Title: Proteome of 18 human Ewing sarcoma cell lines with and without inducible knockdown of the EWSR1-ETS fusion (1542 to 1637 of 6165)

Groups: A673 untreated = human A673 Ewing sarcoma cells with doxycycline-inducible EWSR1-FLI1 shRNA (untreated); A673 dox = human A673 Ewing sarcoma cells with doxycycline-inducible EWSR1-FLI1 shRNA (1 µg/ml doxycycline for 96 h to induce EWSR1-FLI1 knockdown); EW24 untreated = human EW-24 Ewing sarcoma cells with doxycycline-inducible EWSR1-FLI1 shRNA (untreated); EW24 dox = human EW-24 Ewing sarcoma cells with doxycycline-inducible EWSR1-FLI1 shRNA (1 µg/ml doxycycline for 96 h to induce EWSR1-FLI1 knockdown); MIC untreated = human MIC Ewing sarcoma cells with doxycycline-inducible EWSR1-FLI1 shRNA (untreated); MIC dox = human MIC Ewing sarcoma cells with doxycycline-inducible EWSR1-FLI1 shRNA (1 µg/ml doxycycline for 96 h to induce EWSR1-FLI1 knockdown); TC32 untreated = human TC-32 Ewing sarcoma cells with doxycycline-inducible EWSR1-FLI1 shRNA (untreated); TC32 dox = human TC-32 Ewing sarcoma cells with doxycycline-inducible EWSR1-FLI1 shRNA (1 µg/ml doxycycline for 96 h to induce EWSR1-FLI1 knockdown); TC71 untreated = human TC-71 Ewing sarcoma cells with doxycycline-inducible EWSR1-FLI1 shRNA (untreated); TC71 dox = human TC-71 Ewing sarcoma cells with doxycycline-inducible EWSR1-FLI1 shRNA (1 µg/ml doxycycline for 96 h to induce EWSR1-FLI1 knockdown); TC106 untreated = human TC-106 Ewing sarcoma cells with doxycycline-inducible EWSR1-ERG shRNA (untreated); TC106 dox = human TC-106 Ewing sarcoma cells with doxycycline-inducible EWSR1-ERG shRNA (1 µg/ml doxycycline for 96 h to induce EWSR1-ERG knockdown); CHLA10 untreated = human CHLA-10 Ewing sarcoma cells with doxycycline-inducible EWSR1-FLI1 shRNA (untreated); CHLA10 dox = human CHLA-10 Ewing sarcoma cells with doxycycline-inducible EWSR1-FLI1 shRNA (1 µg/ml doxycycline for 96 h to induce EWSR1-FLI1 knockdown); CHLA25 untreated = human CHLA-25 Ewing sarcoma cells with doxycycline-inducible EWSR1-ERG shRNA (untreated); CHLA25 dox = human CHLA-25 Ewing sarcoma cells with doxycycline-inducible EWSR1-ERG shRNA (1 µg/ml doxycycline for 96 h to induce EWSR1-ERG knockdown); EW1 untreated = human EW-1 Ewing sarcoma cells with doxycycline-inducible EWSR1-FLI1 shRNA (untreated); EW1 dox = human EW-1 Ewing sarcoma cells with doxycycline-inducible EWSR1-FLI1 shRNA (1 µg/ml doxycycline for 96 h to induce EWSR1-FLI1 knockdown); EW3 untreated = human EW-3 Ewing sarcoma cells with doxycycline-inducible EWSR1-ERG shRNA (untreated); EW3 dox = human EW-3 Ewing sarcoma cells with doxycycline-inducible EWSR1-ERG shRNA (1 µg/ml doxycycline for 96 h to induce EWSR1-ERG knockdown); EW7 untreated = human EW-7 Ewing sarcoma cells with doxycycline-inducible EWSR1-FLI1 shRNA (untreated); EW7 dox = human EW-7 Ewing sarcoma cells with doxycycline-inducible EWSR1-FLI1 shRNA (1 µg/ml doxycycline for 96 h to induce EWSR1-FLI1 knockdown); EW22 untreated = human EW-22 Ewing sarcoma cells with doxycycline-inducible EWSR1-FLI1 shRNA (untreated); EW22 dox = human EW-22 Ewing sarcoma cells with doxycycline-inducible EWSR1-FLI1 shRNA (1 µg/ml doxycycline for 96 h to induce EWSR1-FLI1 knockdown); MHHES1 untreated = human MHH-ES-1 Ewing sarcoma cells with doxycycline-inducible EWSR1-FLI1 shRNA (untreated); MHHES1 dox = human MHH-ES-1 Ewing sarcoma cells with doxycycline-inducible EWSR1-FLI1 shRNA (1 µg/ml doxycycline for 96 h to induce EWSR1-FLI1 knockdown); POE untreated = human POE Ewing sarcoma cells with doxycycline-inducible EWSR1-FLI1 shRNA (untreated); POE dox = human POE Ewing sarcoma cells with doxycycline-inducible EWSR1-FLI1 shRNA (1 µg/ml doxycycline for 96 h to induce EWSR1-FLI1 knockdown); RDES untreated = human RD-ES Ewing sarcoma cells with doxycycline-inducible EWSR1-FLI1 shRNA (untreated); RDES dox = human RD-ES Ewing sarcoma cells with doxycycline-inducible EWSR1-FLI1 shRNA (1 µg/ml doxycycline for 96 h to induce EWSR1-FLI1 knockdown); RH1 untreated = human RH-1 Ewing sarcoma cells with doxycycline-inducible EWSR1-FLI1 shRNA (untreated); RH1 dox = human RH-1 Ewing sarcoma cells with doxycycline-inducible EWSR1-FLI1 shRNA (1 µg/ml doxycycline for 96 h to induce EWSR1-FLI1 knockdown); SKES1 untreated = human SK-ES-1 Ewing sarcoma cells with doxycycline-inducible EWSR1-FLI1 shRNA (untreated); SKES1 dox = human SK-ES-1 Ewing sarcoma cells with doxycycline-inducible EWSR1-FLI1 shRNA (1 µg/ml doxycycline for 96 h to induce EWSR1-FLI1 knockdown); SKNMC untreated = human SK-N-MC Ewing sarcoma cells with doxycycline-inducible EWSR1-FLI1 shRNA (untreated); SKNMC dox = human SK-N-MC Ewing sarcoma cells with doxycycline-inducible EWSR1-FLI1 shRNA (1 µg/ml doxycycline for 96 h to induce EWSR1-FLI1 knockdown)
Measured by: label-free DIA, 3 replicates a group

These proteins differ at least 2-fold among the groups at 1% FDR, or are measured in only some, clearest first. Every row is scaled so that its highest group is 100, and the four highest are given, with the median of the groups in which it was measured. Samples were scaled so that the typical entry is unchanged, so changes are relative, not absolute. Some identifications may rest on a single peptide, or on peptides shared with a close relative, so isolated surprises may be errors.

PITPNM1 (Membrane-associated phosphatidylinositol transfer protein 1) [O00562] [RH1 untreated (100), RH1 dox (79), POE untreated (46), POE dox (34), median of 36 (20)]
WASL (Actin nucleation-promoting factor WASL) [O00401] [CHLA10 dox (100), SKNMC dox (92), EW24 dox (83), SKNMC untreated (71), median of 22 (47)]
IARS2 (Isoleucine--tRNA ligase, mitochondrial) [Q9NSE4] [TC32 dox (100), CHLA10 dox (98), TC32 untreated (96), CHLA10 untreated (82), median of 36 (45)]
FASN (Fatty acid synthase) [P49327] [TC71 untreated (100), TC32 untreated (72), EW1 untreated (68), TC71 dox (66), median of 36 (37)]
GOT1 (Aspartate aminotransferase, cytoplasmic) [P17174] [TC106 untreated (100), TC106 dox (91), POE untreated (53), POE dox (45), median of 36 (26)]
DARS2 (Aspartate--tRNA ligase, mitochondrial) [Q6PI48] [TC32 dox (100), TC32 untreated (83), EW22 untreated (73), CHLA10 untreated (73), median of 36 (39)]
ACSS2 (Acetyl-coenzyme A synthetase, cytoplasmic) [Q9NR19] [TC32 dox (100), A673 dox (88), TC32 untreated (83), A673 untreated (73), median of 28 (39)]
PURB (Transcriptional regulator protein Pur-beta) [Q96QR8] [CHLA10 dox (100), CHLA10 untreated (83), EW22 dox (63), EW24 dox (59), median of 36 (26)]
SRP9 (Signal recognition particle 9 kDa protein) [P49458] [TC71 dox (100), TC32 untreated (85), TC32 dox (83), MHHES1 untreated (76), median of 36 (42)]
CHD3 (Chromodomain-helicase-DNA-binding protein 3) [Q12873] [CHLA10 untreated (100), RH1 untreated (94), RH1 dox (92), CHLA10 dox (88), median of 36 (52)]
EGLN1 (Egl nine homolog 1) [Q9GZT9] [EW3 dox (100), EW22 untreated (91), TC71 untreated (87), RDES untreated (85), median of 18 (78)]
ADO (2-aminoethanethiol dioxygenase) [Q96SZ5] [TC106 dox (100), EW7 untreated (99), TC106 untreated (74), A673 untreated (71), median of 36 (31)]
SLC34A2 (Sodium-dependent phosphate transport protein 2B) [O95436] [EW7 untreated (100), EW7 dox (46), A673 untreated (1), A673 dox (1)]
PRKD3 (Serine/threonine-protein kinase D3) [O94806] [RH1 dox (100), TC32 dox (92), A673 dox (90), RH1 untreated (89), median of 34 (59)]
SCRN3 (Secernin-3) [Q0VDG4] [EW7 dox (100), CHLA10 dox (97), SKNMC untreated (94), EW7 untreated (91), median of 36 (22)]
GATM (Glycine amidinotransferase, mitochondrial) [P50440] [RH1 dox (100), RH1 untreated (99), EW3 dox (47), EW3 untreated (32), median of 12 (14)]
LAMA1 (Laminin subunit alpha-1) [P25391] [CHLA25 dox (100), CHLA25 untreated (81), POE untreated (32), MIC untreated (21), median of 20 (16)]
GOPC (Golgi-associated PDZ and coiled-coil motif-containing protein) [Q9HD26] [MIC dox (100), MIC untreated (97), SKNMC untreated (86), TC71 untreated (71), median of 32 (49)]
SCAMP2 (Secretory carrier-associated membrane protein 2) [O15127] [MIC untreated (100), MIC dox (80), A673 untreated (78), TC106 dox (75), median of 36 (47)]
CYB5R3 (NADH-cytochrome b5 reductase 3) [P00387] [CHLA25 untreated (100), EW7 dox (96), A673 dox (86), EW22 dox (82), median of 36 (56)]
IGF2R (Cation-independent mannose-6-phosphate receptor) [P11717] [CHLA25 dox (100), EW3 dox (88), CHLA25 untreated (88), EW7 dox (84), median of 36 (54)]
IQGAP3 (Ras GTPase-activating-like protein IQGAP3) [Q86VI3] [A673 dox (100), TC32 untreated (92), TC32 dox (85), A673 untreated (82), median of 26 (34)]
REXO4 (RNA exonuclease 4) [Q9GZR2] [TC71 untreated (100), EW1 dox (93), EW1 untreated (93), TC71 dox (70), median of 28 (27)]
FTSJ1 (tRNA (cytidine(32)/guanosine(34)-2'-O)-methyltransferase) [Q9UET6] [RH1 untreated (100), RH1 dox (88), CHLA25 untreated (81), TC106 untreated (81), median of 36 (56)]
SLC37A3 (Sugar phosphate exchanger 3) [Q8NCC5] [EW22 dox (100), SKES1 dox (58), EW22 untreated (54), SKES1 untreated (46), median of 16 (10)]
PCOLCE (Procollagen C-endopeptidase enhancer 1) [Q15113] [SKNMC dox (100), SKNMC untreated (37), SKES1 dox (20), EW22 dox (16), median of 10 (7)]
SYAP1 (Synapse-associated protein 1) [Q96A49] [CHLA25 dox (100), CHLA25 untreated (100), A673 dox (89), RH1 dox (88), median of 36 (39)]
ABT1 (Activator of basal transcription 1) [Q9ULW3] [EW1 untreated (100), RDES untreated (84), TC71 untreated (67), EW1 dox (64), median of 20 (41)]
THOC5 (THO complex subunit 5) [Q13769] [MIC untreated (100), MIC dox (100), TC71 untreated (86), MHHES1 untreated (85), median of 34 (51)]
LMAN2L (VIP36-like protein) [Q9H0V9] [A673 dox (100), RH1 dox (99), RH1 untreated (98), MHHES1 dox (94), median of 36 (33)]
USP22 (Ubiquitin carboxyl-terminal hydrolase 22) [Q9UPT9] [TC71 untreated (100), SKNMC untreated (87), A673 untreated (87), SKNMC dox (85), median of 28 (28)]
SEPTIN2 (Septin-2) [Q15019] [CHLA10 dox (100), MHHES1 dox (89), EW1 dox (89), A673 dox (88), median of 36 (57)]
EXOSC1 (Exosome complex component CSL4) [Q9Y3B2] [SKNMC dox (100), SKNMC untreated (81), TC71 dox (65), TC71 untreated (58), median of 36 (35)]
SENP3 (Sentrin-specific protease 3) [Q9H4L4] [RH1 dox (100), MHHES1 untreated (97), SKNMC dox (89), POE dox (88), median of 36 (57)]
SNX5 (Sorting nexin-5) [Q9Y5X3] [EW7 untreated (100), EW7 dox (56), CHLA10 untreated (56), CHLA10 dox (46), median of 36 (25)]
GPD2 (Glycerol-3-phosphate dehydrogenase, mitochondrial) [P43304] [MIC untreated (100), MIC dox (98), MHHES1 dox (94), MHHES1 untreated (86), median of 34 (48)]
STUB1 (E3 ubiquitin-protein ligase CHIP) [Q9UNE7] [CHLA25 untreated (100), SKNMC untreated (91), CHLA25 dox (91), SKNMC dox (86), median of 32 (40)]
CLEC14A (C-type lectin domain family 14 member A) [Q86T13] [EW7 dox (100), MHHES1 dox (95), CHLA10 dox (75), EW22 dox (65), median of 30 (32)]
CCDC22 (Coiled-coil domain-containing protein 22) [O60826] [CHLA25 dox (100), CHLA25 untreated (95), RH1 dox (76), RH1 untreated (70), median of 36 (36)]
PGM2 (Phosphopentomutase) [Q96G03] [EW7 dox (100), EW7 untreated (85), RDES untreated (56), EW1 dox (49), median of 36 (30)]
WASHC2A (WASH complex subunit 2A) [Q641Q2] [SKNMC dox (100), SKNMC untreated (88), MHHES1 dox (74), MHHES1 untreated (56), median of 28 (35)]
POLRMT (DNA-directed RNA polymerase, mitochondrial) [O00411] [MIC untreated (100), MIC dox (99), TC71 untreated (96), TC106 untreated (91), median of 32 (34)]
ARAF (Serine/threonine-protein kinase A-Raf) [P10398] [RH1 untreated (100), RH1 dox (90), SKNMC untreated (73), SKNMC dox (58), median of 34 (25)]
COQ5 (2-methoxy-6-polyprenyl-1,4-benzoquinol methylase, mitochondrial) [Q5HYK3] [EW1 dox (100), CHLA10 untreated (93), CHLA10 dox (91), MHHES1 dox (85), median of 34 (44)]
RDX (Radixin) [P35241] [EW3 dox (100), CHLA25 dox (100), A673 untreated (89), CHLA25 untreated (73), median of 36 (34)]
COG1 (Conserved oligomeric Golgi complex subunit 1) [Q8WTW3] [EW24 dox (100), EW24 untreated (89), CHLA10 dox (86), EW1 dox (84), median of 34 (40)]
ALKBH5 (RNA demethylase ALKBH5) [Q6P6C2] [SKES1 dox (100), SKES1 untreated (89), SKNMC untreated (65), SKNMC dox (63), median of 34 (28)]
MRPL55 (Large ribosomal subunit protein mL55) [Q7Z7F7] [POE untreated (100), POE dox (96), RH1 dox (78), SKNMC dox (73), median of 36 (58)]
GLUD1 (Glutamate dehydrogenase 1, mitochondrial) [P00367] [EW7 dox (100), EW1 dox (66), EW7 untreated (60), RDES dox (57), median of 36 (26)]
NADK2 (NAD kinase 2, mitochondrial) [Q4G0N4] [EW7 dox (100), EW1 dox (72), EW1 untreated (50), EW7 untreated (48), median of 36 (23)]
NAPG (Gamma-soluble NSF attachment protein) [Q99747] [TC32 untreated (100), TC32 dox (91), EW24 dox (80), EW24 untreated (70), median of 36 (40)]
GMPR (GMP reductase 1) [P36959] [MHHES1 dox (100), SKES1 dox (60), EW3 dox (57), EW7 dox (56), median of 34 (32)]
NEU1 (Sialidase-1) [Q99519] [A673 dox (100), POE untreated (87), EW22 dox (76), RH1 dox (74), median of 36 (35)]
NUDT15 (Nucleotide triphosphate diphosphatase NUDT15) [Q9NV35] [TC71 untreated (100), TC71 dox (55), RDES untreated (47), RDES dox (42), median of 14 (18)]
SDCBP (Syntenin-1) [O00560] [RDES dox (100), CHLA10 dox (89), CHLA10 untreated (80), EW3 dox (77), median of 36 (37)]
DCAF1 (DDB1- and CUL4-associated factor 1) [Q9Y4B6] [TC106 untreated (100), TC106 dox (100), MIC untreated (94), MIC dox (83), median of 36 (36)]
MOGS (Mannosyl-oligosaccharide glucosidase) [Q13724] [TC106 dox (100), CHLA25 untreated (74), EW7 dox (48), CHLA25 dox (44), median of 36 (23)]
ALG5 (Dolichyl-phosphate beta-glucosyltransferase) [Q9Y673] [TC106 untreated (100), TC106 dox (97), SKNMC dox (85), EW1 dox (84), median of 36 (43)]
PHKB (Phosphorylase b kinase regulatory subunit beta) [Q93100] [SKNMC untreated (100), TC32 dox (95), TC32 untreated (90), SKNMC dox (89), median of 26 (41)]
KIF15 (Kinesin-like protein KIF15) [Q9NS87] [RDES dox (100), TC32 dox (95), MHHES1 untreated (75), MHHES1 dox (71), median of 32 (30)]
WDR3 (WD repeat-containing protein 3) [Q9UNX4] [MIC untreated (100), MIC dox (90), EW7 untreated (90), EW24 untreated (83), median of 36 (61)]
STARD3NL (STARD3 N-terminal-like protein) [O95772] [CHLA10 dox (100), CHLA10 untreated (67), SKES1 dox (63), RDES dox (62), median of 26 (37)]
LTV1 (Protein LTV1 homolog) [Q96GA3] [TC71 untreated (100), SKNMC untreated (68), TC71 dox (62), RH1 untreated (61), median of 34 (32)]
METTL14 (N(6)-adenosine-methyltransferase non-catalytic subunit METTL14) [Q9HCE5] [EW24 untreated (100), EW1 dox (99), EW24 dox (94), RDES dox (82), median of 36 (46)]
PAK1IP1 (p21-activated protein kinase-interacting protein 1) [Q9NWT1] [TC71 untreated (100), MHHES1 untreated (98), RDES untreated (85), EW1 dox (79), median of 34 (45)]
NR2F2 (COUP transcription factor 2) [P24468] [RH1 untreated (100), MIC untreated (87), RH1 dox (82), MIC dox (77), median of 28 (15)]
MTAP (S-methyl-5'-thioadenosine phosphorylase) [Q13126] [CHLA10 untreated (100), CHLA10 dox (98), MIC untreated (80), MIC dox (74), median of 32 (35)]
LAMTOR1 (Ragulator complex protein LAMTOR1) [Q6IAA8] [TC106 dox (100), EW7 dox (88), CHLA25 untreated (81), CHLA10 dox (77), median of 36 (32)]
MEPCE (7SK snRNA methylphosphate capping enzyme) [Q7L2J0] [CHLA10 untreated (100), CHLA10 dox (97), SKES1 dox (80), SKNMC untreated (75), median of 34 (46)]
STAT1 (Signal transducer and activator of transcription 1-alpha/beta) [P42224] [A673 untreated (100), MHHES1 dox (65), A673 dox (61), MHHES1 untreated (56), median of 36 (27)]
BRIX1 (Ribosome biogenesis protein BRX1 homolog) [Q8TDN6] [EW1 untreated (100), EW1 dox (99), TC71 untreated (70), TC71 dox (57), median of 36 (30)]
IMPDH2 (Inosine-5'-monophosphate dehydrogenase 2) [P12268] [TC32 untreated (100), TC106 untreated (92), EW3 untreated (90), TC32 dox (83), median of 36 (49)]
IDH3G (Isocitrate dehydrogenase [NAD] subunit gamma, mitochondrial) [P51553] [SKNMC dox (100), SKNMC untreated (100), EW22 dox (63), RH1 dox (58), median of 36 (36)]
KDM6A (Lysine-specific demethylase 6A) [O15550] [CHLA10 dox (100), CHLA10 untreated (86), EW22 dox (46), MIC untreated (45), median of 34 (18)]
PRC1 (Protein regulator of cytokinesis 1) [O43663] [POE untreated (100), A673 untreated (91), MIC untreated (87), SKNMC dox (85), median of 36 (43)]
HSPA2 (Heat shock-related 70 kDa protein 2) [P54652] [EW3 dox (100), CHLA25 dox (71), CHLA25 untreated (66), EW3 untreated (59), median of 36 (25)]
PRKAR1A (cAMP-dependent protein kinase type I-alpha regulatory subunit) [P10644] [TC106 dox (100), TC106 untreated (94), RDES dox (86), POE dox (75), median of 36 (45)]
COMT (Catechol O-methyltransferase) [P21964] [CHLA25 dox (100), CHLA25 untreated (94), CHLA10 dox (57), SKNMC untreated (56), median of 36 (35)]
RBM34 (RNA-binding protein 34) [P42696] [MHHES1 dox (100), TC71 untreated (84), MHHES1 untreated (83), TC32 dox (78), median of 36 (46)]
NUP210 (Nuclear pore membrane glycoprotein 210) [Q8TEM1] [RH1 untreated (100), RH1 dox (93), MIC untreated (45), MIC dox (40), median of 36 (24)]
YLPM1 (YLP motif-containing protein 1) [P49750] [CHLA10 dox (100), CHLA10 untreated (81), RDES dox (61), EW1 dox (56), median of 36 (39)]
DEGS1 (Sphingolipid delta(4)-desaturase DES1) [O15121] [CHLA10 untreated (100), TC32 dox (99), CHLA10 dox (97), TC32 untreated (96), median of 36 (35)]
PIK3CD (Phosphatidylinositol 4,5-bisphosphate 3-kinase catalytic subunit delta isoform) [O00329] [EW3 untreated (100), EW3 dox (94), POE untreated (90), CHLA25 dox (87), median of 36 (52)]
SORL1 (Sortilin-related receptor) [Q92673] [SKES1 dox (100), CHLA10 untreated (83), EW24 dox (74), SKNMC untreated (73), median of 36 (36)]
UBQLN2 (Ubiquilin-2) [Q9UHD9] [CHLA25 untreated (100), CHLA25 dox (86), CHLA10 dox (84), SKNMC untreated (79), median of 36 (37)]
TBC1D17 (TBC1 domain family member 17) [Q9HA65] [EW3 dox (100), CHLA25 dox (86), EW3 untreated (67), CHLA25 untreated (67), median of 22 (35)]
PCGF6 (Polycomb group RING finger protein 6) [Q9BYE7] [A673 untreated (100), MHHES1 dox (91), MHHES1 untreated (44), A673 dox (27), median of 16 (4)]
CFDP1 (Craniofacial development protein 1) [Q9UEE9] [CHLA25 untreated (100), MIC dox (92), MIC untreated (82), EW22 untreated (74), median of 36 (39)]
PDE6D (Retinal rod rhodopsin-sensitive cGMP 3',5'-cyclic phosphodiesterase subunit delta) [O43924] [MIC dox (100), MIC untreated (95), POE untreated (78), POE dox (78), median of 34 (50)]
CTBP1 (C-terminal-binding protein 1) [Q13363] [EW7 dox (100), EW7 untreated (76), POE dox (53), CHLA10 dox (53), median of 36 (35)]
NOSIP (Nitric oxide synthase-interacting protein) [Q9Y314] [EW1 untreated (100), EW1 dox (75), RDES untreated (52), EW7 untreated (48), median of 36 (27)]
USP11 (Ubiquitin carboxyl-terminal hydrolase 11) [P51784] [TC106 dox (100), RH1 untreated (82), CHLA25 untreated (79), TC106 untreated (66), median of 36 (35)]
BPGM (Bisphosphoglycerate mutase) [P07738] [CHLA10 dox (100), RDES dox (90), CHLA10 untreated (85), TC106 dox (57), median of 24 (30)]
HSD17B12 (Very-long-chain 3-oxoacyl-CoA reductase) [Q53GQ0] [RDES dox (100), A673 dox (93), RDES untreated (92), A673 untreated (79), median of 36 (33)]
SEPTIN8 (Septin-8) [Q92599] [RDES dox (100), EW3 dox (55), EW1 dox (53), RDES untreated (50), median of 32 (25)]
HSPBP1 (Hsp70-binding protein 1) [Q9NZL4] [TC106 dox (100), TC106 untreated (91), A673 untreated (68), A673 dox (54), median of 36 (38)]